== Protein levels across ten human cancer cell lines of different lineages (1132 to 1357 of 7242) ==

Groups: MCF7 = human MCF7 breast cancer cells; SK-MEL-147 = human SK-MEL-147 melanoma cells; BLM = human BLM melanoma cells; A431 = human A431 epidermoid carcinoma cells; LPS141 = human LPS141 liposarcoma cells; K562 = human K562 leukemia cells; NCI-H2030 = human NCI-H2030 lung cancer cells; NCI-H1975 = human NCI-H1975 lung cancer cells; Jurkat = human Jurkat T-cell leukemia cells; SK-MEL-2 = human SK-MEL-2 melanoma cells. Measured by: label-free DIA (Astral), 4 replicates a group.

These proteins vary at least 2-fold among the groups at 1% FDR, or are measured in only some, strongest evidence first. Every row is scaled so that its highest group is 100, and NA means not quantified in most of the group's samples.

Gene	MCF7	SK-MEL-147	BLM	A431	LPS141	K562	NCI-H2030	NCI-H1975	Jurkat	SK-MEL-2
SMARCD1	44	90	55	18	66	62	34	33	100	100
SLC39A11	100	8	9	61	26	40	27	20	44	21
ENDOD1	25	17	21	14	23	30	34	50	100	38
NIT1	15	50	34	51	100	50	87	45	64	62
KDM2A	36	48	46	30	42	28	28	100	57	17
ACACA	42	37	54	100	25	57	81	40	59	37
MCM6	58	50	49	64	60	86	61	50	100	26
NCALD/HPCAL1/HPCA	31	54	47	28	23	49	100	77	18	46
RAD18	21	100	68	45	66	52	21	41	90	91
ANKRD50	100	30	49	14	43	18	15	42	17	30
KIF20A	30	59	100	22	65	33	84	84	30	55
RSBN1	47	23	18	100	35	45	17	18	52	33
GTF2A2	58	54	38	68	49	14	100	53	55	45
HMGB2	65	47	30	55	67	95	23	39	100	38
TJAP1	30	34	51	100	55	17	31	52	35	36
RABGAP1	100	50	58	44	42	17	29	46	49	35
BCL10	39	65	70	100	60	43	33	81	16	26
DLAT	33	30	57	22	36	100	57	46	37	28
RBM47	75	NA	NA	100	12	30	NA	73	NA	8
JUNB	30	18	17	100	29	18	42	43	14	25
HLTF	36	29	56	20	59	56	40	100	95	74
LETM1	68	67	65	43	25	100	67	74	89	95
FBXO30	19	41	56	52	49	62	100	56	30	42
MAGI3	32	20	19	100	43	11	20	38	22	42
NFKB2	19	20	22	42	25	15	100	19	23	33
NUP214	37	50	47	31	35	100	36	42	27	41
ARHGAP18	13	23	62	27	33	51	62	50	NA	100
ACYP1	17	32	29	56	19	48	100	48	30	29
ATP6V1B2	20	53	44	35	64	63	32	31	50	100
PTGR2	44	17	39	75	11	27	100	64	17	39
CD47	48	27	42	70	44	18	16	38	100	38
CDK2	29	26	26	28	27	23	24	17	34	100
SYNE2	74	26	50	24	40	NA	100	26	33	53
TRIM24	100	37	27	19	24	53	31	74	38	59
SDF2	84	70	72	76	100	NA	17	83	27	95
GRB2	100	22	40	32	47	52	25	23	53	30
HERC4	39	35	100	63	40	25	44	80	20	27
NADSYN1	100	23	40	21	20	62	36	62	NA	15
SLC4A7	37	59	96	48	90	20	63	100	64	67
VIPAS39	100	38	37	50	45	20	81	44	58	59
SEC23A	64	45	60	29	78	17	80	100	26	44
ALKBH5	88	37	38	36	42	55	79	100	99	23
STIM1	20	42	44	44	50	100	46	54	77	57
DCTPP1	100	32	35	64	15	50	96	40	21	30
SRXN1	91	57	52	90	45	15	100	85	40	29
SLC27A4	100	40	47	18	33	28	30	51	42	59
FRRS1	8	13	17	91	41	100	9	11	11	15
USP48	31	14	31	23	32	100	16	18	26	50
DPCD	43	56	54	77	23	29	61	100	19	64
SERF2	88	60	52	45	100	23	75	41	41	35
TOP3B	19	32	31	24	21	100	27	19	34	15
TGFBR1	17	17	100	10	43	57	14	29	10	43
SEC24D	48	59	48	52	90	36	56	100	54	24
PM20D2	15	34	53	90	36	NA	68	35	100	25
IGSF3	100	10	NA	60	20	16	NA	NA	NA	24
TPBG	100	4	15	39	36	NA	99	25	NA	NA
SLC25A10	100	27	26	31	24	59	55	25	52	43
ANXA8L1/ANXA8	NA	NA	NA	100	2	NA	NA	46	NA	NA
ECHS1	100	34	33	39	24	34	43	54	24	40
LLGL1	49	57	29	56	46	20	45	100	34	23
CHEK1	14	55	98	45	64	68	54	60	100	45
HABP4	31	26	57	11	44	NA	58	100	17	65
CDC42BPG	100	NA	NA	36	NA	21	NA	12	7	11
NAGA	23	10	10	24	28	27	100	29	19	85
ATP2B1	59	24	33	37	51	34	45	100	17	57
CDH2	NA	100	NA	NA	68	NA	NA	NA	7	11
ZC3HAV1L	6	31	41	25	29	NA	100	29	83	18
H1-1	NA	NA	NA	89	9	NA	NA	100	NA	9
EIF2AK2	63	78	88	100	79	27	83	75	43	70
ADK	77	59	79	83	44	70	78	100	21	27
EPB41L1	100	13	9	93	18	21	30	26	NA	16
PACS1	100	27	37	37	37	20	40	50	27	28
TUSC3	26	64	NA	NA	48	33	15	28	26	100
ATG9A	78	65	76	31	51	39	100	74	17	42
DTX3	14	9	9	NA	100	NA	NA	4	NA	3
MYEF2	100	39	54	NA	16	NA	66	NA	40	62
ESYT2	64	34	22	51	32	61	17	100	100	47
SEC23B	85	87	67	92	63	100	23	51	65	97
EML4	56	52	78	100	79	53	65	54	27	50
DPP7	100	45	31	16	13	55	9	23	16	39
VRK1	47	100	71	27	73	74	56	27	87	55
ALDH9A1	27	74	50	62	35	46	45	100	50	81
PCM1	20	38	27	48	42	68	47	40	100	77
RIC8A	20	100	92	42	35	26	17	37	21	33
CCDC71L	8	7	6	14	15	100	7	7	9	14
CSK	56	58	32	46	43	34	37	26	100	45
DHRS7B	100	23	23	54	53	30	32	92	17	74
HAGH	100	34	23	29	34	25	43	36	90	55
NSUN6	19	70	28	62	35	100	56	43	75	48
NUDT19	34	100	62	74	36	89	86	8	23	50
ALG3	26	65	40	49	18	85	8	21	75	100
SOD2	22	16	38	100	33	88	69	82	45	38
CAPNS1	80	100	80	97	75	74	52	87	22	40
NECAP1	42	48	64	34	100	26	59	26	11	50
FKBP14	8	17	27	31	77	12	100	45	NA	18
UBE2L6	NA	23	20	100	15	13	23	33	38	21
STMN1	27	36	49	32	42	100	43	24	57	30
AIP	44	41	31	23	38	20	32	100	50	23
VAPB	100	35	40	31	46	31	61	34	23	45
TMEM167A	44	71	98	59	58	15	55	65	24	100
TMUB1	41	23	14	28	15	100	48	16	27	42
ENO2	22	79	33	19	84	20	6	13	100	52
ATP11C	21	16	26	32	38	38	18	100	24	20
AJUBA	23	40	11	37	34	17	100	47	NA	14
PRKAB2	56	57	14	21	39	13	54	100	12	26
ABHD11	100	16	8	23	8	11	16	12	10	19
NAB2	100	29	17	37	18	42	36	37	23	88
AK2	27	29	41	28	26	100	42	37	22	46
PARP14	26	24	30	100	51	16	14	36	40	54
JUN	11	100	81	14	80	11	NA	18	NA	5
CBR3	20	39	34	19	32	17	100	18	8	57
CLIP1	55	75	90	50	59	46	100	71	24	55
CFL2	26	100	72	22	71	7	79	83	9	67
CERS2	100	31	34	23	20	22	30	37	18	29
ASPSCR1	55	22	25	57	52	44	100	25	17	59
TNIK	NA	9	NA	NA	25	100	17	46	8	60
MISP	61	NA	NA	12	NA	NA	100	9	NA	NA
CXorf38	62	53	24	44	19	26	7	50	100	33
ALDH7A1	39	38	28	52	37	NA	100	41	NA	62
HCLS1	NA	NA	NA	61	4	28	NA	NA	100	NA
MDP1	90	77	32	17	41	42	100	33	81	33
ZNF281	31	100	44	43	65	35	68	40	36	19
SEPTIN3	14	6	NA	NA	25	NA	9	NA	100	30
ARHGEF1	55	77	66	74	67	83	91	21	100	77
DCUN1D5	22	43	96	57	36	63	44	100	71	44
CCDC9B	NA	67	48	28	100	NA	NA	13	NA	19
ELMO1	NA	NA	NA	NA	6	3	NA	NA	100	NA
CLIC3	100	NA	NA	5	NA	NA	NA	98	NA	NA
ORC6	16	100	54	44	58	26	59	31	59	39
PTPRK	100	15	27	49	34	NA	10	48	52	17
ACOX1	94	18	19	100	35	47	47	46	36	34
LDLR	23	15	94	86	100	16	46	100	32	44
PAAF1	51	57	61	47	19	96	31	30	100	49
AKT3	NA	73	46	6	83	NA	NA	32	NA	100
BACC1	62	9	10	25	43	11	52	100	23	7
PFAS	31	63	74	28	47	67	73	100	42	47
IFIT5	23	52	97	95	71	NA	19	100	40	38
PPP1R18	23	96	59	100	81	52	56	59	32	34
IFRD1	30	15	100	28	81	65	51	91	46	66
EGLN1	28	38	50	44	28	39	51	100	18	95
CHLSN	100	19	44	65	37	16	29	48	69	28
SND1	44	35	41	28	40	100	53	60	48	85
TMED5	38	23	53	100	33	19	25	27	25	30
CKAP5	37	56	100	33	37	58	28	72	66	44
COMTD1	39	19	21	44	7	100	41	32	27	30
FH	32	29	34	37	28	100	37	55	57	42
ATPAF2	100	18	20	22	33	23	51	57	48	29
IGF2BP3	NA	33	60	92	40	100	37	37	28	32
RPS6KA3	30	46	23	77	39	87	34	100	28	53
DHRS7	70	36	34	35	56	17	100	51	32	51
BPTF	100	29	24	33	46	34	24	21	33	35
GCAT	34	10	37	7	42	100	18	62	39	16
DBT	21	20	25	100	34	28	28	25	37	26
DUSP12	17	76	100	46	49	53	39	70	55	56
PLGRKT	55	23	91	79	90	12	64	24	91	100
ATXN3	71	34	35	49	19	34	100	14	53	33
GTPBP6	79	31	100	57	15	25	65	44	17	60
DIS3	29	100	63	58	56	56	46	29	36	64
MCM2	54	56	49	58	65	82	60	52	100	28
DR1	19	37	38	100	48	35	18	22	38	27
PPL	100	NA	NA	51	NA	NA	8	14	NA	NA
RHOG	17	49	76	26	36	100	35	42	76	44
TSPAN3	15	66	66	100	79	25	11	18	10	71
AHCYL2	55	12	21	37	24	12	100	26	50	68
CPPED1	28	32	14	18	38	100	26	76	39	54
PRKCI	65	40	41	100	35	35	49	47	18	26
NUDT2	73	17	53	68	53	33	58	67	100	38
GNAI3	42	33	43	100	34	21	22	23	20	56
KCTD15	38	100	69	NA	77	26	56	13	17	68
TFB2M	29	91	61	32	28	66	40	60	30	100
TMEM63B	72	36	13	100	48	47	40	18	14	54
MFN1	77	52	39	46	44	20	100	99	42	90
RXRA	100	16	14	29	18	17	13	54	19	10
GSTT2/GSTT2B	NA	NA	6	39	43	NA	NA	100	NA	82
VKORC1	45	60	31	17	39	41	100	50	38	100
SGK3	63	21	22	82	71	13	73	19	33	100
QSOX2	40	63	100	21	85	27	35	52	41	51
CRYBG1	26	16	24	66	17	NA	NA	100	63	16
CTNND1	62	60	44	100	53	30	58	63	16	31
SLC38A10	41	21	11	34	31	31	100	52	14	32
CD81	37	51	100	64	41	32	17	90	35	30
GMFB	69	50	93	26	44	20	100	46	31	49
GALNT3	90	NA	NA	100	17	NA	NA	10	NA	7
TBC1D2B	31	23	17	47	100	14	31	17	31	18
TRPM4	100	11	20	36	22	16	27	6	NA	8
PLEKHA2	21	36	37	82	44	19	NA	57	100	18
NDC80	19	57	100	82	100	77	78	75	54	47
ACSF3	74	26	25	28	25	42	44	54	100	46
RASSF8	11	24	8	7	27	NA	100	13	NA	40
SPATA20	100	33	14	23	22	NA	75	23	NA	21
FKBP4	100	24	47	35	58	32	52	35	58	32
CEP131	46	21	38	40	60	41	24	26	100	59
PPP1R7	100	49	55	35	51	42	31	37	97	28
ERCC6L	32	43	75	39	50	28	100	84	48	35
NEU1	41	26	27	22	31	25	63	100	17	23
MAPRE3	55	27	29	28	58	100	59	71	11	32
WARS2	34	21	31	76	34	47	19	45	31	100
SMARCA1	NA	24	68	76	100	NA	54	58	19	56
PIP4P2	17	44	29	18	100	67	49	15	29	56
SH3GLB1	11	48	24	100	37	27	25	38	24	24
RNASEH2C	24	29	24	21	18	33	17	15	100	24
CSDE1	49	52	47	100	62	26	37	50	45	62
TPX2	23	58	100	49	45	81	66	42	52	59
TXLNA	27	37	74	50	100	30	41	28	38	49
OSBPL11	52	91	70	100	73	18	58	80	42	77
PLCB3	77	58	67	100	53	57	87	73	23	34
DHRS11	27	28	14	48	14	79	100	12	20	55
DARS2	80	23	58	67	30	100	40	60	27	72
PLEKHF2	100	20	16	38	36	47	21	17	31	48
THOC6	57	49	21	66	65	91	60	63	100	48
HPCAL1	25	53	51	22	24	26	100	78	20	41
TOM1	44	20	32	28	52	40	100	67	48	24
PSIP1	36	40	98	39	16	49	38	26	100	56
SLC11A2	51	16	19	50	27	37	40	16	16	100
NEK7	16	100	62	17	49	21	20	43	72	29
DNMT3A	100	15	15	16	13	12	27	NA	91	17
TMEM192	100	39	30	32	48	44	12	50	44	44
SEC62	37	49	58	100	67	52	31	49	25	52
KTN1	58	52	48	40	64	29	100	72	37	44
ANLN	6	41	100	32	49	9	40	76	7	41
UBA6	29	42	71	40	37	71	31	100	42	43
GAN	100	16	34	22	18	25	30	25	28	15
IRF2BP2	47	94	47	52	70	72	22	68	100	63
PEX5	34	29	56	47	90	32	79	51	100	23
COX16	72	26	69	70	27	15	58	100	25	36
MTRR	18	54	37	100	66	41	39	72	33	28